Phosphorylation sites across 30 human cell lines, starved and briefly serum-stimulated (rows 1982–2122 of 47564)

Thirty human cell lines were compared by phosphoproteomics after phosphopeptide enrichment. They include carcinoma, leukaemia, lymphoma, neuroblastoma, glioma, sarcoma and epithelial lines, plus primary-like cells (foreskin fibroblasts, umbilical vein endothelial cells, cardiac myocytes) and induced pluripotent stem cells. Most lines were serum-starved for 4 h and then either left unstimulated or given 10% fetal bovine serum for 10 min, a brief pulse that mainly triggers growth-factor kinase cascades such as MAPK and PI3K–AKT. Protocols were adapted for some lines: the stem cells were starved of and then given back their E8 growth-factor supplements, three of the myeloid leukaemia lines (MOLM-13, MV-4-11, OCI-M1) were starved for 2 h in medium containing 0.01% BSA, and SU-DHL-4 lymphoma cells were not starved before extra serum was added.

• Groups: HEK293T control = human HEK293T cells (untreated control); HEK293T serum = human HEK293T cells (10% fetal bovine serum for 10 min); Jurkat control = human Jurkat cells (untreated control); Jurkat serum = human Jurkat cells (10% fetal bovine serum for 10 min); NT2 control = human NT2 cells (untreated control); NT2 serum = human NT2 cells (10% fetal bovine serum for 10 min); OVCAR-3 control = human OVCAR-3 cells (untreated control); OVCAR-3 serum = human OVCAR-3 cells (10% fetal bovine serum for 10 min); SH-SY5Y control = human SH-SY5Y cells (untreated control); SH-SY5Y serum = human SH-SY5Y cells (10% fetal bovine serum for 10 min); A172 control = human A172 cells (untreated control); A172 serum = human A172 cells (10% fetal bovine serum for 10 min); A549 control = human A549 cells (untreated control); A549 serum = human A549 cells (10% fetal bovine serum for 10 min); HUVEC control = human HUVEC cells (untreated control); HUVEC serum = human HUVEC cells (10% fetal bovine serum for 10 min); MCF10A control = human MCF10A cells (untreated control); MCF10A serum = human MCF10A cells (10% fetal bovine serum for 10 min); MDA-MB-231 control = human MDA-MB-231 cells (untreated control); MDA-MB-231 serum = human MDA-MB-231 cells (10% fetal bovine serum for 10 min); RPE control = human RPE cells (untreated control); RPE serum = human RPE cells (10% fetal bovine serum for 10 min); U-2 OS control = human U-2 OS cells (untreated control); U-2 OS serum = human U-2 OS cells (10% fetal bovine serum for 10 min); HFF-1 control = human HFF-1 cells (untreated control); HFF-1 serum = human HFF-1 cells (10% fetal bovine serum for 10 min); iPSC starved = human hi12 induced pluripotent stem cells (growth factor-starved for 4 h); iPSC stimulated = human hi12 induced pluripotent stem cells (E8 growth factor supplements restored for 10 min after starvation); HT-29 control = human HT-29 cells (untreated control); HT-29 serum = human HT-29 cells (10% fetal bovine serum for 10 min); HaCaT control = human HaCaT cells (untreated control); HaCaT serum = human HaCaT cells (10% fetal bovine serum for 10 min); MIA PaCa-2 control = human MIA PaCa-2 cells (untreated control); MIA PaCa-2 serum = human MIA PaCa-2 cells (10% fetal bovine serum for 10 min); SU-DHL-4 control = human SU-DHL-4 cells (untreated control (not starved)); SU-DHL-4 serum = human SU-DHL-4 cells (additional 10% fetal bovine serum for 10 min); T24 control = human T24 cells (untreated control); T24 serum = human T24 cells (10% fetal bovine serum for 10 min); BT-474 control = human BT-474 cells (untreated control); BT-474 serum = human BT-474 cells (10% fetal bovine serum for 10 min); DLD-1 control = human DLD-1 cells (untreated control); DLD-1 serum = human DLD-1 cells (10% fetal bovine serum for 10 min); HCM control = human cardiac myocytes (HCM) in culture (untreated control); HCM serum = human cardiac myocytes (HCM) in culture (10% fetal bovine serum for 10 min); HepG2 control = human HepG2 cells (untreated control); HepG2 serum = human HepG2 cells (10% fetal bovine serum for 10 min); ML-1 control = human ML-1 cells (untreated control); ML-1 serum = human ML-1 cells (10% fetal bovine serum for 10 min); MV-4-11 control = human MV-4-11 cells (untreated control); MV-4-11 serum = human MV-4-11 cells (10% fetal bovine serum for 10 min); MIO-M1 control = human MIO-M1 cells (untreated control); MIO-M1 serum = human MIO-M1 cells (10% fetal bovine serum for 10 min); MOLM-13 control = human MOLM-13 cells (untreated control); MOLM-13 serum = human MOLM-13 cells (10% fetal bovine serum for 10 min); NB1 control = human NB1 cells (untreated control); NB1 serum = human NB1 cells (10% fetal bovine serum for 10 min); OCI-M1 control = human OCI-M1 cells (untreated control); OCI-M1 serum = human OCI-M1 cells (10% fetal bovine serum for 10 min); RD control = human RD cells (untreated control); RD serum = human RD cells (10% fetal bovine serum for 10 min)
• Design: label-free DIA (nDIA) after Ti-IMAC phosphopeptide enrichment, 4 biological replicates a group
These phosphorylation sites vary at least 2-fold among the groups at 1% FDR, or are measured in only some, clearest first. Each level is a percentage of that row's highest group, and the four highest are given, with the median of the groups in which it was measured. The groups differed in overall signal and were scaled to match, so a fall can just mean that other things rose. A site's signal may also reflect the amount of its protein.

• RAB3GAP1 S537, Rab3 GTPase-activating protein catalytic subunit [Q15042]; HCM serum (100), ML-1 serum (65), MCF10A serum (54), DLD-1 serum (48), median of 56 (11)
• CSTPP1 S304, Centriolar satellite-associated tubulin polyglutamylase complex regulator 1 [Q9H6J7]; SH-SY5Y control (100), SH-SY5Y serum (100), A172 serum (78), A172 control (78), median of 50 (4)
• TRPM7 S1446, Transient receptor potential cation channel subfamily M member 7 [Q96QT4]; NB1 control (100), MCF10A control (91), MIO-M1 control (79), HaCaT control (77), median of 50 (20)
• PEAK1 S819, Inactive tyrosine-protein kinase PEAK1 [Q9H792]; HFF-1 control (100), HFF-1 serum (82), HUVEC control (70), HUVEC serum (54), median of 44 (7)
• PCYT1B S335, Choline-phosphate cytidylyltransferase B [Q9Y5K3]; NT2 serum (100), MIO-M1 control (100), iPSC starved (98), iPSC stimulated (95), median of 26 (14)
• CDK2AP1 S24, Cyclin-dependent kinase 2-associated protein 1 [O14519]; iPSC stimulated (100), iPSC starved (69), NT2 control (61), SH-SY5Y serum (59), median of 36 (11)
• PFKL S377, ATP-dependent 6-phosphofructokinase, liver type [P17858]; HFF-1 control (100), HCM serum (79), HCM control (77), MIO-M1 control (67), median of 60 (26)
• KCNAB2 S9, Voltage-gated potassium channel subunit beta-2 [Q13303]; Jurkat serum (100), Jurkat control (97), MV-4-11 serum (56), MV-4-11 control (51), median of 48 (4)
• SHB T172, SH2 domain-containing adapter protein B [Q15464]; RPE control (100), HCM control (89), MDA-MB-231 control (35), DLD-1 control (31), median of 44 (5)
• SLC29A2 S252, Equilibrative nucleoside transporter 2 [Q14542]; Jurkat control (100), Jurkat serum (84), BT-474 serum (32), iPSC starved (29), median of 42 (6)
• KRT18 S100, Keratin, type I cytoskeletal 18 [P05783]; HT-29 serum (100), HT-29 control (92), OVCAR-3 control (22), MIA PaCa-2 serum (21), median of 32 (4)
• TCEAL4 S13, Transcription elongation factor A protein-like 4 [Q96EI5]; T24 serum (100), A549 serum (91), HaCaT serum (76), T24 control (63), median of 54 (9)
• RAPGEF1 S253, Rap guanine nucleotide exchange factor 1 [Q13905]; HFF-1 control (100), BT-474 control (79), HUVEC control (75), RPE control (62), median of 44 (17)
• AHNAK S5552, Neuroblast differentiation-associated protein AHNAK [Q09666]; MDA-MB-231 serum (100), HaCaT serum (99), T24 serum (95), HaCaT control (86), median of 56 (25)
• PPP1R12C T560, Protein phosphatase 1 regulatory subunit 12C [Q9BZL4]; HFF-1 control (100), HFF-1 serum (83), HCM serum (45), HCM control (44), median of 60 (6)
• FUBP3 T76, Far upstream element-binding protein 3 [Q96I24]; HCM control (100), HCM serum (78), MIO-M1 serum (54), HFF-1 serum (28), median of 48 (2)
• FOXO4 S230, Forkhead box protein O4 [P98177]; iPSC stimulated (100), iPSC starved (83), HEK293T control (60), HEK293T serum (47), median of 46 (2)
• ASS1 T219, Argininosuccinate synthase [P00966]; NB1 control (100), NB1 serum (86), HaCaT control (32), HaCaT serum (30), median of 38 (3)
• NACA S1158, Nascent polypeptide-associated complex subunit alpha, muscle-specific form [E9PAV3]; RD serum (100), RD control (100), NB1 serum (22), NB1 control (21), median of 42 (<1)
• DOCK7 S30, Dedicator of cytokinesis protein 7 [Q96N67]; HFF-1 control (100), HCM control (66), T24 control (59), RPE control (57), median of 60 (13)
• MTHFD1 S490, C-1-tetrahydrofolate synthase, cytoplasmic [P11586]; MOLM-13 serum (100), MOLM-13 control (86), MV-4-11 serum (34), MDA-MB-231 serum (28), median of 40 (3)
• EIF4B S518, Eukaryotic translation initiation factor 4B [P23588]; HCM serum (100), HCM control (40), HFF-1 serum (33), MIO-M1 serum (32), median of 50 (2)
• DTX2 S360, Probable E3 ubiquitin-protein ligase DTX2 [Q86UW9]; A172 control (100), A172 serum (91), T24 control (33), A549 control (26), median of 48 (7)
• LIG1 S76, DNA ligase 1 [P18858]; Jurkat control (100), U-2 OS serum (90), U-2 OS control (73), OVCAR-3 serum (73), median of 44 (14)
• UBA1 S13, Ubiquitin-like modifier-activating enzyme 1 [P22314]; MIA PaCa-2 serum (100), HT-29 serum (85), SU-DHL-4 control (77), MIA PaCa-2 control (76), median of 58 (26)
• ABLIM1 S435, Actin-binding LIM protein 1 [O14639]; U-2 OS serum (100), U-2 OS control (47), A549 serum (36), HUVEC serum (30), median of 40 (9)
• ATP6V1A T136, V-type proton ATPase catalytic subunit A [P38606]; HepG2 serum (100), DLD-1 control (94), DLD-1 serum (77), OCI-M1 control (76), median of 46 (14)
• NCKAP5L S451, Nck-associated protein 5-like [Q9HCH0]; DLD-1 control (100), DLD-1 serum (69), MIO-M1 control (24), HUVEC control (16), median of 54 (2)
• BCL9L S987, B-cell CLL/lymphoma 9-like protein [Q86UU0]; A549 control (100), A549 serum (74), NT2 control (70), DLD-1 control (69), median of 26 (34)
• AUTS2 S319, Autism susceptibility gene 2 protein [Q8WXX7]; SH-SY5Y serum (100), SH-SY5Y control (98), NB1 control (66), NB1 serum (52), median of 36 (6)
• PALB2 S64, Partner and localizer of BRCA2 [Q86YC2]; iPSC stimulated (100), iPSC starved (88), NT2 control (82), Jurkat serum (66), median of 32 (23)
• ERBIN S932, Erbin [Q96RT1]; Jurkat control (100), Jurkat serum (83), HaCaT control (57), HFF-1 control (50), median of 38 (12)
• NFATC2 S53, Nuclear factor of activated T-cells, cytoplasmic 2 [Q13469]; SU-DHL-4 serum (100), SU-DHL-4 control (85), MOLM-13 serum (49), MOLM-13 control (45), median of 28 (14)
• AHNAK S4614, Neuroblast differentiation-associated protein AHNAK [Q09666]; MIO-M1 control (100), HaCaT serum (94), MIO-M1 serum (94), T24 control (92), median of 36 (17)
• EZH2 S363, Histone-lysine N-methyltransferase EZH2 [Q15910]; SH-SY5Y control (100), HEK293T control (82), A549 control (81), SU-DHL-4 serum (80), median of 42 (35)
• PRR36 S110, Proline-rich protein 36 [Q9H6K5]; A172 control (100), A172 serum (97), SH-SY5Y serum (70), SH-SY5Y control (70), median of 36 (6)
• BCAR3 S375, Breast cancer anti-estrogen resistance protein 3 [O75815]; T24 control (100), T24 serum (62), MIA PaCa-2 control (41), MIO-M1 control (41), median of 52 (12)
• ARPC5 S77, Actin-related protein 2/3 complex subunit 5 [O15511]; SU-DHL-4 control (100), SU-DHL-4 serum (85), MCF10A control (36), MCF10A serum (26), median of 36 (3)
• PPFIA1 S530, Liprin-alpha-1 [Q13136]; HaCaT serum (100), HaCaT control (82), DLD-1 serum (79), HUVEC serum (78), median of 58 (37)
• HUWE1 S3816, E3 ubiquitin-protein ligase HUWE1 [Q7Z6Z7]; NT2 serum (100), DLD-1 serum (85), MOLM-13 control (78), DLD-1 control (75), median of 58 (30)
• CCDC92 S211, Coiled-coil domain-containing protein 92 [Q53HC0]; HFF-1 serum (100), HCM serum (80), RPE serum (75), HCM control (47), median of 56 (4)
• AKNA S52, Microtubule organization protein AKNA [Q7Z591]; SU-DHL-4 serum (100), SU-DHL-4 control (72), MV-4-11 serum (61), Jurkat serum (58), median of 24 (3)
• SLC8A1 S392, Sodium/calcium exchanger 1 [P32418]; HFF-1 control (100), HFF-1 serum (49), A172 control (34), A172 serum (24), median of 38 (2)
• RNF14 S451, E3 ubiquitin-protein ligase RNF14 [Q9UBS8]; HUVEC control (100), MV-4-11 serum (82), HUVEC serum (77), OCI-M1 serum (72), median of 46 (19)
• PLEKHG3 S1037, Pleckstrin homology domain-containing family G member 3 [A1L390]; MCF10A control (100), MCF10A serum (58), A549 serum (58), A549 control (56), median of 54 (12)
• PRKACB T49, cAMP-dependent protein kinase catalytic subunit beta [P22694]; RD serum (100), MIO-M1 serum (99), HCM serum (95), RD control (91), median of 36 (7)
• BCKDHA S337, 2-oxoisovalerate dehydrogenase subunit alpha, mitochondrial [P12694]; HaCaT control (100), MIA PaCa-2 serum (86), MIA PaCa-2 control (85), HaCaT serum (78), median of 60 (17)
• CAVIN1 S300, Caveolae-associated protein 1 [Q6NZI2]; HFF-1 serum (100), HFF-1 control (89), MIO-M1 serum (54), HCM control (52), median of 40 (9)
• DOCK5 S1756, Dedicator of cytokinesis protein 5 [Q9H7D0]; NB1 serum (100), MCF10A serum (96), HCM serum (92), NB1 control (85), median of 52 (6)
• ERBB3 S982, Receptor tyrosine-protein kinase erbB-3 [P21860]; HepG2 serum (100), HepG2 control (94), HaCaT serum (26), MCF10A control (18), median of 32 (2)
• ZC3H11A S761, Zinc finger CCCH domain-containing protein 11A [O75152]; U-2 OS serum (100), MIA PaCa-2 serum (89), MCF10A serum (85), SU-DHL-4 serum (79), median of 60 (29)
• FSD1 S317, Fibronectin type III and SPRY domain-containing protein 1 [Q9BTV5]; SH-SY5Y control (100), SH-SY5Y serum (100), NB1 serum (77), NB1 control (73), median of 40 (10)
• FILIP1L T994, Filamin A-interacting protein 1-like [Q4L180]; HUVEC control (100), HUVEC serum (87), HepG2 control (49), HepG2 serum (46), median of 32 (9)
• SAMD4A S580, Protein Smaug homolog 1 [Q9UPU9]; HFF-1 serum (100), HFF-1 control (72), HUVEC serum (63), U-2 OS serum (63), median of 40 (9)
• SLC2A1 S465, Solute carrier family 2, facilitated glucose transporter member 1 [P11166]; RPE serum (100), RPE control (71), DLD-1 serum (39), HepG2 serum (31), median of 44 (3)
• MGA S449, MAX gene-associated protein [Q8IWI9]; MV-4-11 serum (100), MV-4-11 control (98), MOLM-13 serum (92), MOLM-13 control (89), median of 52 (44)
• PALLD S766, Palladin [Q8WX93]; HFF-1 serum (100), RPE serum (29), HFF-1 control (28), HCM serum (23), median of 44 (2)
• KIFC3 S784, Kinesin-like protein KIFC3 [Q9BVG8]; A549 control (100), A549 serum (84), OVCAR-3 control (46), OVCAR-3 serum (34), median of 40 (4)
• SMAP S17, Small acidic protein [O00193]; Jurkat serum (100), Jurkat control (64), A172 serum (60), OVCAR-3 serum (60), median of 60 (23)
• STAU2 S486, Double-stranded RNA-binding protein Staufen homolog 2 [Q9NUL3]; MIO-M1 control (100), RPE control (93), Jurkat serum (85), OVCAR-3 control (73), median of 60 (41)
• MPRIP S265, Myosin phosphatase Rho-interacting protein [Q6WCQ1]; RPE serum (100), HFF-1 serum (99), MDA-MB-231 serum (63), HFF-1 control (48), median of 50 (11)
• RAPGEF2 S1176, Rap guanine nucleotide exchange factor 2 [Q9Y4G8]; HFF-1 serum (100), RPE serum (82), HUVEC control (69), ML-1 serum (66), median of 56 (11)
• TBC1D10B T152, TBC1 domain family member 10B [Q4KMP7]; NB1 control (100), NB1 serum (98), SH-SY5Y serum (89), SH-SY5Y control (78), median of 44 (18)
• TPR T2116, Nucleoprotein TPR [P12270]; MIA PaCa-2 serum (100), MCF10A serum (76), A172 serum (73), MIA PaCa-2 control (64), median of 58 (6)
• MPLKIP S40, M-phase-specific PLK1-interacting protein [Q8TAP9]; SU-DHL-4 control (100), SU-DHL-4 serum (96), OVCAR-3 control (59), MIO-M1 control (52), median of 58 (11)
• NCAPD3 S1384, Condensin-2 complex subunit D3 [P42695]; HEK293T control (100), HEK293T serum (85), Jurkat control (76), Jurkat serum (75), median of 60 (27)
• ARHGEF40 S419, Rho guanine nucleotide exchange factor 40 [Q8TER5]; U-2 OS serum (100), U-2 OS control (70), NB1 serum (48), RPE serum (45), median of 56 (10)
• JCAD S901, Junctional cadherin 5-associated protein [Q9P266]; HFF-1 serum (100), HFF-1 control (55), HUVEC control (53), HUVEC serum (44), median of 34 (3)
• NFAT5 T135, Nuclear factor of activated T-cells 5 [O94916]; HepG2 serum (100), HepG2 control (94), MIA PaCa-2 serum (39), T24 control (28), median of 52 (6)
• CLDN12 S231, Claudin-12 [P56749]; HepG2 control (100), HepG2 serum (93), HT-29 serum (63), HT-29 control (63), median of 48 (27)
• DIP2B S259, Disco-interacting protein 2 homolog B [Q9P265]; OVCAR-3 serum (100), HFF-1 serum (98), BT-474 serum (82), MV-4-11 serum (78), median of 54 (25)
• FCHSD2 S644, F-BAR and double SH3 domains protein 2 [O94868]; MV-4-11 control (100), MV-4-11 serum (99), HCM serum (88), HUVEC serum (82), median of 58 (25)
• RTN1 S352, Reticulon-1 [Q16799]; MIA PaCa-2 serum (100), MIA PaCa-2 control (72), RD serum (66), RD control (65), median of 32 (3)
• SLC7A11 S26, Cystine/glutamate transporter [Q9UPY5]; A549 serum (100), A549 control (62), MIO-M1 serum (40), HepG2 serum (38), median of 56 (2)
• ZNF250 S168, Zinc finger protein 250 [P15622]; MOLM-13 control (100), MOLM-13 serum (92), OCI-M1 control (86), MV-4-11 serum (82), median of 56 (9)
• SPPL2B S570, Signal peptide peptidase-like 2B [Q8TCT7]; HUVEC serum (100), HUVEC control (71), MDA-MB-231 serum (66), MDA-MB-231 control (46), median of 44 (10)
• ITSN1 S203, Intersectin-1 [Q15811]; HCM control (100), HCM serum (94), NT2 control (78), NT2 serum (73), median of 56 (17)
• CLCC1 S509, Chloride channel CLIC-like protein 1 [Q96S66]; HaCaT control (100), OVCAR-3 control (95), T24 serum (95), HEK293T control (86), median of 58 (31)
• PHLDB1 S443, Pleckstrin homology-like domain family B member 1 [Q86UU1]; HFF-1 control (100), RPE control (84), HUVEC control (74), HUVEC serum (71), median of 58 (14)
• MRTFA S156, Myocardin-related transcription factor A [Q969V6]; HFF-1 serum (100), U-2 OS serum (86), RPE serum (80), HCM serum (73), median of 60 (23)
• LPCAT2 S530, Lysophosphatidylcholine acyltransferase 2 [Q7L5N7]; HaCaT control (100), HaCaT serum (87), HT-29 control (56), HT-29 serum (49), median of 48 (7)
• LMO7 S116, LIM domain only protein 7 [Q8WWI1]; HFF-1 serum (100), HFF-1 control (25), HCM serum (20), RPE serum (20), median of 56 (1)
• ABI1 S216, Abl interactor 1 [Q8IZP0]; BT-474 serum (100), NB1 control (95), HaCaT control (91), BT-474 control (90), median of 60 (45)
• ATP13A1 S935, Endoplasmic reticulum transmembrane helix translocase [Q9HD20]; HepG2 control (100), HepG2 serum (98), MIA PaCa-2 serum (75), MOLM-13 serum (61), median of 54 (18)
• ZBTB21 S411, Zinc finger and BTB domain-containing protein 21 [Q9ULJ3]; MIA PaCa-2 serum (100), HEK293T control (84), MIA PaCa-2 control (70), BT-474 control (68), median of 60 (22)
• DPYSL2 S540, Dihydropyrimidinase-related protein 2 [Q16555]; HCM control (100), HCM serum (68), MIO-M1 serum (34), HFF-1 control (32), median of 46 (5)
• PPP1R13L S71, RelA-associated inhibitor [Q8WUF5]; MCF10A serum (100), RPE serum (87), T24 serum (61), U-2 OS serum (61), median of 36 (24)
• LMO7 S1563, LIM domain only protein 7 [Q8WWI1]; HFF-1 serum (100), HCM serum (86), RPE serum (72), MIO-M1 serum (51), median of 34 (5)
• NGFR T293, Tumor necrosis factor receptor superfamily member 16 [P08138]; RD serum (100), RD control (92), NB1 control (7), MIO-M1 control (6), median of 28 (1)
• GPATCH8 T1115, G patch domain-containing protein 8 [Q9UKJ3]; iPSC starved (100), DLD-1 control (80), HEK293T control (74), OCI-M1 control (71), median of 42 (13)
• SLC20A2 S316, Sodium-dependent phosphate transporter 2 [Q08357]; HFF-1 serum (100), MCF10A serum (89), HCM serum (85), RPE serum (74), median of 60 (22)
• SRCIN1 S844, SRC kinase signaling inhibitor 1 [Q9C0H9]; BT-474 serum (100), BT-474 control (100), NB1 control (4), SH-SY5Y serum (2), median of 24 (<1)
• TCF20 S559, Transcription factor 20 [Q9UGU0]; SU-DHL-4 control (100), T24 control (93), SU-DHL-4 serum (71), HT-29 serum (66), median of 50 (11)
• TNKS1BP1 S1138, 182 kDa tankyrase-1-binding protein [Q9C0C2]; HFF-1 serum (100), HCM serum (77), BT-474 serum (72), HaCaT serum (70), median of 54 (32)
• BCAS3 S480, BCAS3 microtubule associated cell migration factor [Q9H6U6]; HCM control (100), BT-474 control (95), OVCAR-3 control (90), RPE control (85), median of 60 (30)
• MAPKAPK5 T182, MAP kinase-activated protein kinase 5 [Q8IW41]; MCF10A serum (100), iPSC stimulated (77), HUVEC serum (74), MCF10A control (73), median of 50 (28)
• CEP170 S1112, Centrosomal protein of 170 kDa [Q5SW79]; MIA PaCa-2 control (100), MIA PaCa-2 serum (94), T24 serum (59), SH-SY5Y control (42), median of 38 (4)
• LPP S151, Lipoma-preferred partner [Q93052]; HFF-1 control (100), HUVEC serum (50), HCM control (47), RPE control (45), median of 56 (9)
• CACHD1 S1138, VWFA and cache domain-containing protein 1 [Q5VU97]; HFF-1 serum (100), HFF-1 control (61), ML-1 serum (36), ML-1 control (32), median of 34 (5)
• ERF T357, ETS domain-containing transcription factor ERF [P50548]; MIO-M1 serum (100), HT-29 serum (60), HCM control (53), HT-29 control (33), median of 40 (12)
• OXR1 S201, Oxidation resistance protein 1 [Q8N573]; OVCAR-3 serum (100), MCF10A serum (66), MDA-MB-231 serum (55), HaCaT serum (43), median of 40 (5)
• PPFIBP2 S414, Liprin-beta-2 [Q8ND30]; BT-474 control (100), DLD-1 control (82), BT-474 serum (59), HepG2 serum (44), median of 26 (4)
• LRBA S1118, Lipopolysaccharide-responsive and beige-like anchor protein [P50851]; MCF10A serum (100), iPSC stimulated (94), BT-474 serum (91), BT-474 control (77), median of 54 (25)
• MAST3 S134, Microtubule-associated serine/threonine-protein kinase 3 [O60307]; SU-DHL-4 serum (100), SU-DHL-4 control (81), MIA PaCa-2 control (20), Jurkat control (19), median of 32 (4)
• UBTF S23, Nucleolar transcription factor 1 [P17480]; SU-DHL-4 serum (100), MOLM-13 control (98), MOLM-13 serum (75), SU-DHL-4 control (68), median of 24 (10)
• TAF6 S532, Transcription initiation factor TFIID subunit 6 [P49848]; MIA PaCa-2 serum (100), T24 serum (97), SU-DHL-4 control (85), MIA PaCa-2 control (75), median of 60 (34)
• ARHGEF7 S176, Rho guanine nucleotide exchange factor 7 [Q14155]; HUVEC control (100), HUVEC serum (91), HCM serum (48), HCM control (46), median of 36 (2)
• RPS6 S235, Small ribosomal subunit protein eS6 [P62753]; OVCAR-3 serum (100), T24 serum (56), Jurkat control (53), MOLM-13 serum (48), median of 58 (11)
• FHDC1 S660, FH2 domain-containing protein 1 [Q9C0D6]; iPSC stimulated (100), OVCAR-3 serum (81), iPSC starved (80), OVCAR-3 control (46), median of 28 (2)
• CAMSAP1 S1400, Calmodulin-regulated spectrin-associated protein 1 [Q5T5Y3]; HT-29 control (100), HaCaT control (99), HT-29 serum (90), NB1 control (90), median of 60 (26)
• DAB2IP S1108, Disabled homolog 2-interacting protein [Q5VWQ8]; HFF-1 serum (100), HCM serum (76), HepG2 serum (55), HepG2 control (53), median of 48 (8)
• SATB2 S454, DNA-binding protein SATB2 [Q9UPW6]; OCI-M1 serum (100), OCI-M1 control (97), DLD-1 control (66), DLD-1 serum (60), median of 24 (12)
• ARHGAP32 S1234, Rho GTPase-activating protein 32 [A7KAX9]; DLD-1 serum (100), DLD-1 control (69), BT-474 serum (53), HaCaT control (43), median of 46 (4)
• ARHGAP29 S589, Rho GTPase-activating protein 29 [Q52LW3]; HUVEC serum (100), HUVEC control (41), OVCAR-3 serum (29), MDA-MB-231 serum (21), median of 34 (1)
• DLG5 S1146, Disks large homolog 5 [Q8TDM6]; MCF10A control (100), MCF10A serum (83), U-2 OS control (43), RPE serum (41), median of 56 (6)
• SASH1 T1030, SAM and SH3 domain-containing protein 1 [O94885]; HCM serum (100), MIO-M1 serum (77), MV-4-11 serum (69), MV-4-11 control (68), median of 44 (10)
• CEBPZ S959, CCAAT/enhancer-binding protein zeta [Q03701]; MV-4-11 serum (100), MV-4-11 control (98), MOLM-13 control (49), OCI-M1 control (25), median of 42 (4)
• OPHN1 S652, Oligophrenin-1 [O60890]; OVCAR-3 control (100), OVCAR-3 serum (94), T24 control (58), RPE control (44), median of 44 (20)
• RNPEP S7, Aminopeptidase B [Q9H4A4]; HT-29 serum (100), HT-29 control (82), MIA PaCa-2 serum (64), MIA PaCa-2 control (63), median of 60 (8)
• FLNB S2418, Filamin-B [O75369]; HUVEC control (100), HUVEC serum (87), MCF10A control (15), MCF10A serum (13), median of 30 (3)
• ZNF614 S92, Zinc finger protein 614 [Q8N883]; iPSC stimulated (100), OCI-M1 control (98), iPSC starved (92), OCI-M1 serum (69), median of 32 (14)
• GIGYF2 S160, GRB10-interacting GYF protein 2 [Q6Y7W6]; MIA PaCa-2 serum (100), MIA PaCa-2 control (85), HaCaT serum (75), T24 serum (48), median of 28 (10)
• RTKN S30, Rhotekin [Q9BST9]; DLD-1 serum (100), iPSC stimulated (78), MCF10A serum (68), DLD-1 control (54), median of 26 (11)
• RECQL5 T845, ATP-dependent DNA helicase Q5 [O94762]; HEK293T control (100), HaCaT control (63), SH-SY5Y control (56), HaCaT serum (43), median of 32 (13)
• CEP128 S18, Centrosomal protein of 128 kDa [Q6ZU80]; MV-4-11 serum (100), SU-DHL-4 serum (93), MV-4-11 control (92), SU-DHL-4 control (90), median of 50 (9)
• CTNNAL1 S374, Alpha-catulin [Q9UBT7]; HepG2 control (100), iPSC starved (93), iPSC stimulated (89), HepG2 serum (73), median of 54 (8)
• SAMD4B S600, Protein Smaug homolog 2 [Q5PRF9]; OVCAR-3 serum (100), OVCAR-3 control (74), iPSC starved (7), iPSC stimulated (6), median of 40 (1)
• CCDC88A T1801, Girdin [Q3V6T2]; HCM serum (100), HFF-1 control (89), HFF-1 serum (84), HCM control (83), median of 54 (27)
• TRIM28 S757, Transcription intermediary factor 1-beta [Q13263]; iPSC starved (100), iPSC stimulated (88), OCI-M1 control (88), OCI-M1 serum (83), median of 32 (40)
• AFDN S181, Afadin [P55196]; HCM serum (100), HepG2 control (65), U-2 OS serum (64), HepG2 serum (60), median of 46 (9)
• CGN S258, Cingulin [Q9P2M7]; iPSC stimulated (100), iPSC starved (99), OVCAR-3 control (84), OVCAR-3 serum (70), median of 42 (10)
• VIM S412, Vimentin [P08670]; MDA-MB-231 serum (100), MDA-MB-231 control (94), MIA PaCa-2 control (80), RPE control (75), median of 52 (12)
• MAPT S721, Microtubule-associated protein tau [P10636]; NB1 control (100), MIA PaCa-2 serum (99), NB1 serum (88), MIA PaCa-2 control (82), median of 48 (6)
• KIAA1671 S284, Uncharacterized protein KIAA1671 [Q9BY89]; MCF10A serum (100), MCF10A control (99), HUVEC control (93), HUVEC serum (91), median of 52 (24)
• CDCA5 T111, Sororin [Q96FF9]; BT-474 serum (100), NB1 serum (98), MIO-M1 serum (79), DLD-1 serum (63), median of 36 (16)
• KIF15 T1144, Kinesin-like protein KIF15 [Q9NS87]; Jurkat serum (100), Jurkat control (98), U-2 OS serum (87), T24 serum (48), median of 40 (16)
• PTPN13 S938, Tyrosine-protein phosphatase non-receptor type 13 [Q12923]; HFF-1 control (100), MCF10A control (78), HaCaT serum (61), HaCaT control (61), median of 48 (14)
• MKI67 T1963, Proliferation marker protein Ki-67 [P46013]; OCI-M1 control (100), OCI-M1 serum (98), U-2 OS serum (81), MOLM-13 serum (79), median of 50 (21)
• MKI67 T2446, Proliferation marker protein Ki-67 [P46013]; OCI-M1 control (100), OCI-M1 serum (98), U-2 OS serum (81), MOLM-13 serum (79), median of 50 (21)
• MTOR T2474, Serine/threonine-protein kinase mTOR [P42345]; HCM serum (100), HFF-1 serum (65), RPE serum (52), OVCAR-3 serum (49), median of 46 (24)
• SIPA1L3 S1685, Signal-induced proliferation-associated 1-like protein 3 [O60292]; BT-474 control (100), BT-474 serum (82), OVCAR-3 control (54), A549 control (51), median of 48 (6)